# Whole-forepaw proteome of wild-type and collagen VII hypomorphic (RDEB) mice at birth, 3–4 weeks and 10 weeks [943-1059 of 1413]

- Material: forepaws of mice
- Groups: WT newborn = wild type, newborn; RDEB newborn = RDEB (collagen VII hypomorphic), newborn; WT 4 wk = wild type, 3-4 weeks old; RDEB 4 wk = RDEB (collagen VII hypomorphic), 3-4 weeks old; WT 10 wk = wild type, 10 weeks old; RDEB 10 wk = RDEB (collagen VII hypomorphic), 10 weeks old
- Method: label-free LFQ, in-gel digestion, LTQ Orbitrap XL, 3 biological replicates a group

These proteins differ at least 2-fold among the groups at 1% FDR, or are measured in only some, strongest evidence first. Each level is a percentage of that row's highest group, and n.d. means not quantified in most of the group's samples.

- Eif6  WT newborn = 62, RDEB newborn = 62, WT 4 wk = 36, RDEB 4 wk = 72, WT 10 wk = 88, RDEB 10 wk = 100
- Csnk1a1  WT newborn = 57, RDEB newborn = 32, WT 4 wk = 55, RDEB 4 wk = 72, WT 10 wk = 100, RDEB 10 wk = 84
- Ssc5d  WT newborn = 49, RDEB newborn = 29, WT 4 wk = 100, RDEB 4 wk = 66, WT 10 wk = 34, RDEB 10 wk = 29
- Luc7l2  WT newborn = 100, RDEB newborn = 88, WT 4 wk = 56, RDEB 4 wk = 100, WT 10 wk = 40, RDEB 10 wk = 48
- Ctnnbip1  WT newborn = 35, RDEB newborn = 38, WT 4 wk = 59, RDEB 4 wk = n.d., WT 10 wk = 100, RDEB 10 wk = 31
- Pof1b  WT newborn = 34, RDEB newborn = 37, WT 4 wk = 54, RDEB 4 wk = 42, WT 10 wk = 100, RDEB 10 wk = 45
- Tpi1  WT newborn = 62, RDEB newborn = 75, WT 4 wk = 39, RDEB 4 wk = 57, WT 10 wk = 100, RDEB 10 wk = 66
- Tamm41  WT newborn = 23, RDEB newborn = 28, WT 4 wk = 30, RDEB 4 wk = 27, WT 10 wk = 100, RDEB 10 wk = 33
- Col15a1  WT newborn = 27, RDEB newborn = 42, WT 4 wk = 100, RDEB 4 wk = 77, WT 10 wk = 28, RDEB 10 wk = 31
- Pdcd6  WT newborn = 29, RDEB newborn = 35, WT 4 wk = 72, RDEB 4 wk = 66, WT 10 wk = 100, RDEB 10 wk = 89
- Q91V76, Ester hydrolase C11orf54 homolog  WT newborn = n.d., RDEB newborn = 49, WT 4 wk = 100, RDEB 4 wk = 37, WT 10 wk = 77, RDEB 10 wk = 74
- Rac1  WT newborn = 47, RDEB newborn = 35, WT 4 wk = 72, RDEB 4 wk = 65, WT 10 wk = 90, RDEB 10 wk = 100
- Ppl  WT newborn = 73, RDEB newborn = 47, WT 4 wk = 47, RDEB 4 wk = 40, WT 10 wk = 100, RDEB 10 wk = 77
- Apoo  WT newborn = 41, RDEB newborn = 27, WT 4 wk = 40, RDEB 4 wk = 45, WT 10 wk = 100, RDEB 10 wk = 83
- Sf1  WT newborn = 100, RDEB newborn = 86, WT 4 wk = 54, RDEB 4 wk = 66, WT 10 wk = 43, RDEB 10 wk = 27
- Fubp1  WT newborn = 100, RDEB newborn = 72, WT 4 wk = 75, RDEB 4 wk = 64, WT 10 wk = 39, RDEB 10 wk = 37
- Prp4k  WT newborn = 100, RDEB newborn = 51, WT 4 wk = 32, RDEB 4 wk = 31, WT 10 wk = n.d., RDEB 10 wk = n.d.
- Fa2h  WT newborn = n.d., RDEB newborn = n.d., WT 4 wk = 39, RDEB 4 wk = 28, WT 10 wk = 100, RDEB 10 wk = 56
- Srsf7  WT newborn = 100, RDEB newborn = 87, WT 4 wk = 42, RDEB 4 wk = 49, WT 10 wk = 38, RDEB 10 wk = 42
- Exosc3  WT newborn = n.d., RDEB newborn = 100, WT 4 wk = 37, RDEB 4 wk = 35, WT 10 wk = 58, RDEB 10 wk = 74
- Prpf31  WT newborn = 100, RDEB newborn = 92, WT 4 wk = 89, RDEB 4 wk = 68, WT 10 wk = 39, RDEB 10 wk = 35
- Pls3  WT newborn = 43, RDEB newborn = 44, WT 4 wk = 73, RDEB 4 wk = 78, WT 10 wk = 100, RDEB 10 wk = 93
- Ube2m  WT newborn = 100, RDEB newborn = 73, WT 4 wk = 51, RDEB 4 wk = 36, WT 10 wk = 59, RDEB 10 wk = 42
- Fut11  WT newborn = 100, RDEB newborn = 82, WT 4 wk = n.d., RDEB 4 wk = 29, WT 10 wk = n.d., RDEB 10 wk = n.d.
- Myo1d  WT newborn = 32, RDEB newborn = 31, WT 4 wk = 85, RDEB 4 wk = 89, WT 10 wk = 85, RDEB 10 wk = 100
- Brd3  WT newborn = 79, RDEB newborn = 100, WT 4 wk = 31, RDEB 4 wk = 32, WT 10 wk = n.d., RDEB 10 wk = n.d.
- Xab2  WT newborn = 100, RDEB newborn = 82, WT 4 wk = 32, RDEB 4 wk = 48, WT 10 wk = 60, RDEB 10 wk = 54
- Gatad2b  WT newborn = 85, RDEB newborn = 100, WT 4 wk = 37, RDEB 4 wk = 43, WT 10 wk = 77, RDEB 10 wk = 49
- Sec11a  WT newborn = 46, RDEB newborn = 61, WT 4 wk = 58, RDEB 4 wk = 100, WT 10 wk = 26, RDEB 10 wk = 51
- Pold1  WT newborn = 100, RDEB newborn = 51, WT 4 wk = 36, RDEB 4 wk = 33, WT 10 wk = n.d., RDEB 10 wk = n.d.
- Pdlim3  WT newborn = 31, RDEB newborn = 45, WT 4 wk = 34, RDEB 4 wk = 26, WT 10 wk = 100, RDEB 10 wk = 54
- Sh3kbp1  WT newborn = 81, RDEB newborn = 100, WT 4 wk = 44, RDEB 4 wk = 29, WT 10 wk = 23, RDEB 10 wk = 40
- Atxn10  WT newborn = 77, RDEB newborn = 100, WT 4 wk = 58, RDEB 4 wk = 37, WT 10 wk = 30, RDEB 10 wk = 30
- Prg2  WT newborn = n.d., RDEB newborn = n.d., WT 4 wk = 26, RDEB 4 wk = 100, WT 10 wk = 22, RDEB 10 wk = 27
- Ipo7  WT newborn = 100, RDEB newborn = 83, WT 4 wk = 67, RDEB 4 wk = 59, WT 10 wk = 34, RDEB 10 wk = 55
- Eif4a3  WT newborn = 100, RDEB newborn = 89, WT 4 wk = 93, RDEB 4 wk = 87, WT 10 wk = 37, RDEB 10 wk = 59
- Myh9  WT newborn = 48, RDEB newborn = 40, WT 4 wk = 66, RDEB 4 wk = 94, WT 10 wk = 61, RDEB 10 wk = 100
- Ano6  WT newborn = 41, RDEB newborn = 37, WT 4 wk = 100, RDEB 4 wk = 24, WT 10 wk = n.d., RDEB 10 wk = 92
- Ccar2  WT newborn = 94, RDEB newborn = 100, WT 4 wk = 74, RDEB 4 wk = 67, WT 10 wk = 37, RDEB 10 wk = 39
- Pfkl  WT newborn = 100, RDEB newborn = 98, WT 4 wk = 43, RDEB 4 wk = 51, WT 10 wk = 43, RDEB 10 wk = 47
- Fam241b  WT newborn = n.d., RDEB newborn = n.d., WT 4 wk = n.d., RDEB 4 wk = n.d., WT 10 wk = 100, RDEB 10 wk = 28
- Gapdh  WT newborn = 53, RDEB newborn = 51, WT 4 wk = 46, RDEB 4 wk = 46, WT 10 wk = 100, RDEB 10 wk = 88
- Plg  WT newborn = 33, RDEB newborn = 39, WT 4 wk = 33, RDEB 4 wk = 63, WT 10 wk = 80, RDEB 10 wk = 100
- Oxsr1  WT newborn = 100, RDEB newborn = 96, WT 4 wk = 69, RDEB 4 wk = 65, WT 10 wk = 43, RDEB 10 wk = 36
- Klk5  WT newborn = 41, RDEB newborn = 31, WT 4 wk = 100, RDEB 4 wk = 40, WT 10 wk = 65, RDEB 10 wk = 26
- Fermt3  WT newborn = 26, RDEB newborn = 53, WT 4 wk = 36, RDEB 4 wk = 78, WT 10 wk = 72, RDEB 10 wk = 100
- Spag7  WT newborn = 100, RDEB newborn = 94, WT 4 wk = 59, RDEB 4 wk = 58, WT 10 wk = 31, RDEB 10 wk = 38
- Dsc3  WT newborn = 32, RDEB newborn = 36, WT 4 wk = 58, RDEB 4 wk = 46, WT 10 wk = 100, RDEB 10 wk = 57
- Metap2  WT newborn = 100, RDEB newborn = 74, WT 4 wk = 76, RDEB 4 wk = 64, WT 10 wk = 68, RDEB 10 wk = 33
- Fam83h  WT newborn = 30, RDEB newborn = 28, WT 4 wk = 90, RDEB 4 wk = 70, WT 10 wk = 100, RDEB 10 wk = 46
- Tmod4  WT newborn = n.d., RDEB newborn = n.d., WT 4 wk = 21, RDEB 4 wk = 28, WT 10 wk = 100, RDEB 10 wk = 32
- Rpl28  WT newborn = 44, RDEB newborn = 55, WT 4 wk = 24, RDEB 4 wk = 100, WT 10 wk = 94, RDEB 10 wk = 83
- Dpp3  WT newborn = 87, RDEB newborn = 100, WT 4 wk = 57, RDEB 4 wk = 69, WT 10 wk = 43, RDEB 10 wk = 55
- Kgd4  WT newborn = 47, RDEB newborn = 31, WT 4 wk = 80, RDEB 4 wk = 53, WT 10 wk = 100, RDEB 10 wk = 48
- Ipo4  WT newborn = 100, RDEB newborn = 92, WT 4 wk = 56, RDEB 4 wk = 45, WT 10 wk = 37, RDEB 10 wk = 38
- Gmppa  WT newborn = 85, RDEB newborn = 33, WT 4 wk = 94, RDEB 4 wk = 100, WT 10 wk = 30, RDEB 10 wk = 34
- Apip  WT newborn = 100, RDEB newborn = 74, WT 4 wk = 52, RDEB 4 wk = 60, WT 10 wk = 29, RDEB 10 wk = 53
- Naxe  WT newborn = 100, RDEB newborn = 64, WT 4 wk = 71, RDEB 4 wk = 44, WT 10 wk = 56, RDEB 10 wk = 36
- Pkp1  WT newborn = 74, RDEB newborn = 30, WT 4 wk = 74, RDEB 4 wk = 55, WT 10 wk = 100, RDEB 10 wk = 63
- Dhrs4  WT newborn = 70, RDEB newborn = 51, WT 4 wk = 100, RDEB 4 wk = 94, WT 10 wk = 61, RDEB 10 wk = 34
- Tmx1  WT newborn = 100, RDEB newborn = 92, WT 4 wk = 68, RDEB 4 wk = 91, WT 10 wk = 35, RDEB 10 wk = 58
- Flnc  WT newborn = 68, RDEB newborn = 79, WT 4 wk = 43, RDEB 4 wk = 34, WT 10 wk = 100, RDEB 10 wk = 37
- Nubp2  WT newborn = 29, RDEB newborn = 41, WT 4 wk = 46, RDEB 4 wk = 41, WT 10 wk = 49, RDEB 10 wk = 100
- Svil  WT newborn = 76, RDEB newborn = 100, WT 4 wk = 25, RDEB 4 wk = 67, WT 10 wk = 96, RDEB 10 wk = 41
- Nrbp1  WT newborn = 65, RDEB newborn = 100, WT 4 wk = 36, RDEB 4 wk = 33, WT 10 wk = 39, RDEB 10 wk = 36
- Ecm1  WT newborn = 47, RDEB newborn = 49, WT 4 wk = 85, RDEB 4 wk = 34, WT 10 wk = 100, RDEB 10 wk = 55
- Gmpr  WT newborn = 70, RDEB newborn = 100, WT 4 wk = 30, RDEB 4 wk = 32, WT 10 wk = 58, RDEB 10 wk = 29
- Nnt  WT newborn = 100, RDEB newborn = 100, WT 4 wk = 51, RDEB 4 wk = 47, WT 10 wk = 28, RDEB 10 wk = 39
- Elmo1  WT newborn = 72, RDEB newborn = 45, WT 4 wk = 100, RDEB 4 wk = 91, WT 10 wk = 34, RDEB 10 wk = 58
- Smarca5  WT newborn = 100, RDEB newborn = 97, WT 4 wk = 98, RDEB 4 wk = 90, WT 10 wk = 39, RDEB 10 wk = 42
- Mtnd4  WT newborn = 100, RDEB newborn = 61, WT 4 wk = 47, RDEB 4 wk = 32, WT 10 wk = 67, RDEB 10 wk = 50
- Ncl  WT newborn = 80, RDEB newborn = 100, WT 4 wk = 45, RDEB 4 wk = 54, WT 10 wk = 36, RDEB 10 wk = 82
- Chl1  WT newborn = n.d., RDEB newborn = n.d., WT 4 wk = 26, RDEB 4 wk = 51, WT 10 wk = n.d., RDEB 10 wk = 100
- Cdc42  WT newborn = 51, RDEB newborn = 35, WT 4 wk = 41, RDEB 4 wk = 37, WT 10 wk = 100, RDEB 10 wk = 89
- Atp6v1a  WT newborn = 41, RDEB newborn = 46, WT 4 wk = 64, RDEB 4 wk = 55, WT 10 wk = 77, RDEB 10 wk = 100
- Psph  WT newborn = 34, RDEB newborn = 41, WT 4 wk = 38, RDEB 4 wk = 81, WT 10 wk = 100, RDEB 10 wk = 71
- Macroh2a2  WT newborn = 100, RDEB newborn = 67, WT 4 wk = 60, RDEB 4 wk = 53, WT 10 wk = 38, RDEB 10 wk = 33
- Mrpl10  WT newborn = 100, RDEB newborn = 80, WT 4 wk = 62, RDEB 4 wk = 81, WT 10 wk = 34, RDEB 10 wk = 42
- Sf3b2  WT newborn = 87, RDEB newborn = 100, WT 4 wk = 91, RDEB 4 wk = 86, WT 10 wk = 42, RDEB 10 wk = 49
- Dhrs7b  WT newborn = 29, RDEB newborn = 34, WT 4 wk = 100, RDEB 4 wk = 63, WT 10 wk = 93, RDEB 10 wk = 65
- Bola2  WT newborn = 38, RDEB newborn = 37, WT 4 wk = 32, RDEB 4 wk = 25, WT 10 wk = 100, RDEB 10 wk = 62
- Rpa2  WT newborn = 100, RDEB newborn = 74, WT 4 wk = 42, RDEB 4 wk = 53, WT 10 wk = 46, RDEB 10 wk = 31
- Rps21  WT newborn = 33, RDEB newborn = 49, WT 4 wk = 70, RDEB 4 wk = 39, WT 10 wk = 100, RDEB 10 wk = 51
- Stub1  WT newborn = 59, RDEB newborn = 56, WT 4 wk = 100, RDEB 4 wk = 34, WT 10 wk = 100, RDEB 10 wk = 58
- Hibadh  WT newborn = 36, RDEB newborn = 36, WT 4 wk = 86, RDEB 4 wk = 65, WT 10 wk = 100, RDEB 10 wk = 76
- Ctsd  WT newborn = 36, RDEB newborn = 38, WT 4 wk = 62, RDEB 4 wk = 67, WT 10 wk = 92, RDEB 10 wk = 100
- Bak1  WT newborn = 39, RDEB newborn = 39, WT 4 wk = 40, RDEB 4 wk = 100, WT 10 wk = 30, RDEB 10 wk = 42
- Cad  WT newborn = 100, RDEB newborn = 76, WT 4 wk = 68, RDEB 4 wk = 89, WT 10 wk = 37, RDEB 10 wk = 50
- Cpn2  WT newborn = n.d., RDEB newborn = n.d., WT 4 wk = 29, RDEB 4 wk = 40, WT 10 wk = 84, RDEB 10 wk = 100
- Ube4a  WT newborn = 100, RDEB newborn = 63, WT 4 wk = 65, RDEB 4 wk = 34, WT 10 wk = 60, RDEB 10 wk = 56
- Scin  WT newborn = 42, RDEB newborn = 41, WT 4 wk = 46, RDEB 4 wk = 50, WT 10 wk = 100, RDEB 10 wk = 46
- Snta1  WT newborn = n.d., RDEB newborn = 27, WT 4 wk = 39, RDEB 4 wk = 29, WT 10 wk = 100, RDEB 10 wk = 48
- Hbb-bh1  WT newborn = 26, RDEB newborn = 100, WT 4 wk = n.d., RDEB 4 wk = n.d., WT 10 wk = n.d., RDEB 10 wk = n.d.
- Zmpste24  WT newborn = 38, RDEB newborn = 35, WT 4 wk = 100, RDEB 4 wk = 85, WT 10 wk = 36, RDEB 10 wk = 42
- Hadh  WT newborn = 43, RDEB newborn = 39, WT 4 wk = 67, RDEB 4 wk = 35, WT 10 wk = 100, RDEB 10 wk = 67
- Skic2  WT newborn = 100, RDEB newborn = 79, WT 4 wk = 82, RDEB 4 wk = 85, WT 10 wk = 52, RDEB 10 wk = 36
- Cma1  WT newborn = 94, RDEB newborn = 85, WT 4 wk = 45, RDEB 4 wk = 52, WT 10 wk = 40, RDEB 10 wk = 100
- Sod2  WT newborn = 41, RDEB newborn = 50, WT 4 wk = 41, RDEB 4 wk = 67, WT 10 wk = 86, RDEB 10 wk = 100
- Ddx23  WT newborn = 89, RDEB newborn = 100, WT 4 wk = 58, RDEB 4 wk = 60, WT 10 wk = 32, RDEB 10 wk = 58
- Dnmt3a  WT newborn = 100, RDEB newborn = 74, WT 4 wk = 40, RDEB 4 wk = 42, WT 10 wk = n.d., RDEB 10 wk = n.d.
- Cstf3  WT newborn = 100, RDEB newborn = 98, WT 4 wk = 51, RDEB 4 wk = 53, WT 10 wk = 42, RDEB 10 wk = 36
- Tln2  WT newborn = 47, RDEB newborn = 42, WT 4 wk = 67, RDEB 4 wk = 53, WT 10 wk = 100, RDEB 10 wk = 95
- Pebp1  WT newborn = 100, RDEB newborn = 88, WT 4 wk = 35, RDEB 4 wk = 56, WT 10 wk = 82, RDEB 10 wk = 70
- Drap1  WT newborn = 100, RDEB newborn = 56, WT 4 wk = 40, RDEB 4 wk = 42, WT 10 wk = n.d., RDEB 10 wk = 28
- Lgals1  WT newborn = 100, RDEB newborn = 96, WT 4 wk = 79, RDEB 4 wk = 84, WT 10 wk = 47, RDEB 10 wk = 33
- Mthfd1l  WT newborn = 35, RDEB newborn = 48, WT 4 wk = 74, RDEB 4 wk = 100, WT 10 wk = 79, RDEB 10 wk = 94
- Dcun1d1  WT newborn = 81, RDEB newborn = 47, WT 4 wk = 100, RDEB 4 wk = 71, WT 10 wk = 44, RDEB 10 wk = 29
- Mesd  WT newborn = 99, RDEB newborn = 58, WT 4 wk = 100, RDEB 4 wk = 66, WT 10 wk = 27, RDEB 10 wk = 30
- Erp44  WT newborn = 96, RDEB newborn = 88, WT 4 wk = 94, RDEB 4 wk = 100, WT 10 wk = 41, RDEB 10 wk = 70
- Skp1  WT newborn = 100, RDEB newborn = 58, WT 4 wk = 59, RDEB 4 wk = 66, WT 10 wk = 30, RDEB 10 wk = 39
- Ebp  WT newborn = 44, RDEB newborn = 51, WT 4 wk = 35, RDEB 4 wk = 81, WT 10 wk = 93, RDEB 10 wk = 100
- Man2c1  WT newborn = 34, RDEB newborn = 41, WT 4 wk = 53, RDEB 4 wk = 46, WT 10 wk = 72, RDEB 10 wk = 100
- Aifm1  WT newborn = 42, RDEB newborn = 63, WT 4 wk = 91, RDEB 4 wk = 74, WT 10 wk = 100, RDEB 10 wk = 80
- Cops2  WT newborn = 98, RDEB newborn = 96, WT 4 wk = 100, RDEB 4 wk = 72, WT 10 wk = 37, RDEB 10 wk = 63
- Plin1  WT newborn = n.d., RDEB newborn = n.d., WT 4 wk = 72, RDEB 4 wk = 33, WT 10 wk = 100, RDEB 10 wk = 54
- Anp32a  WT newborn = 84, RDEB newborn = 100, WT 4 wk = 63, RDEB 4 wk = 67, WT 10 wk = 37, RDEB 10 wk = 51
- Hnrnph1  WT newborn = 69, RDEB newborn = 100, WT 4 wk = 53, RDEB 4 wk = 47, WT 10 wk = 48, RDEB 10 wk = 38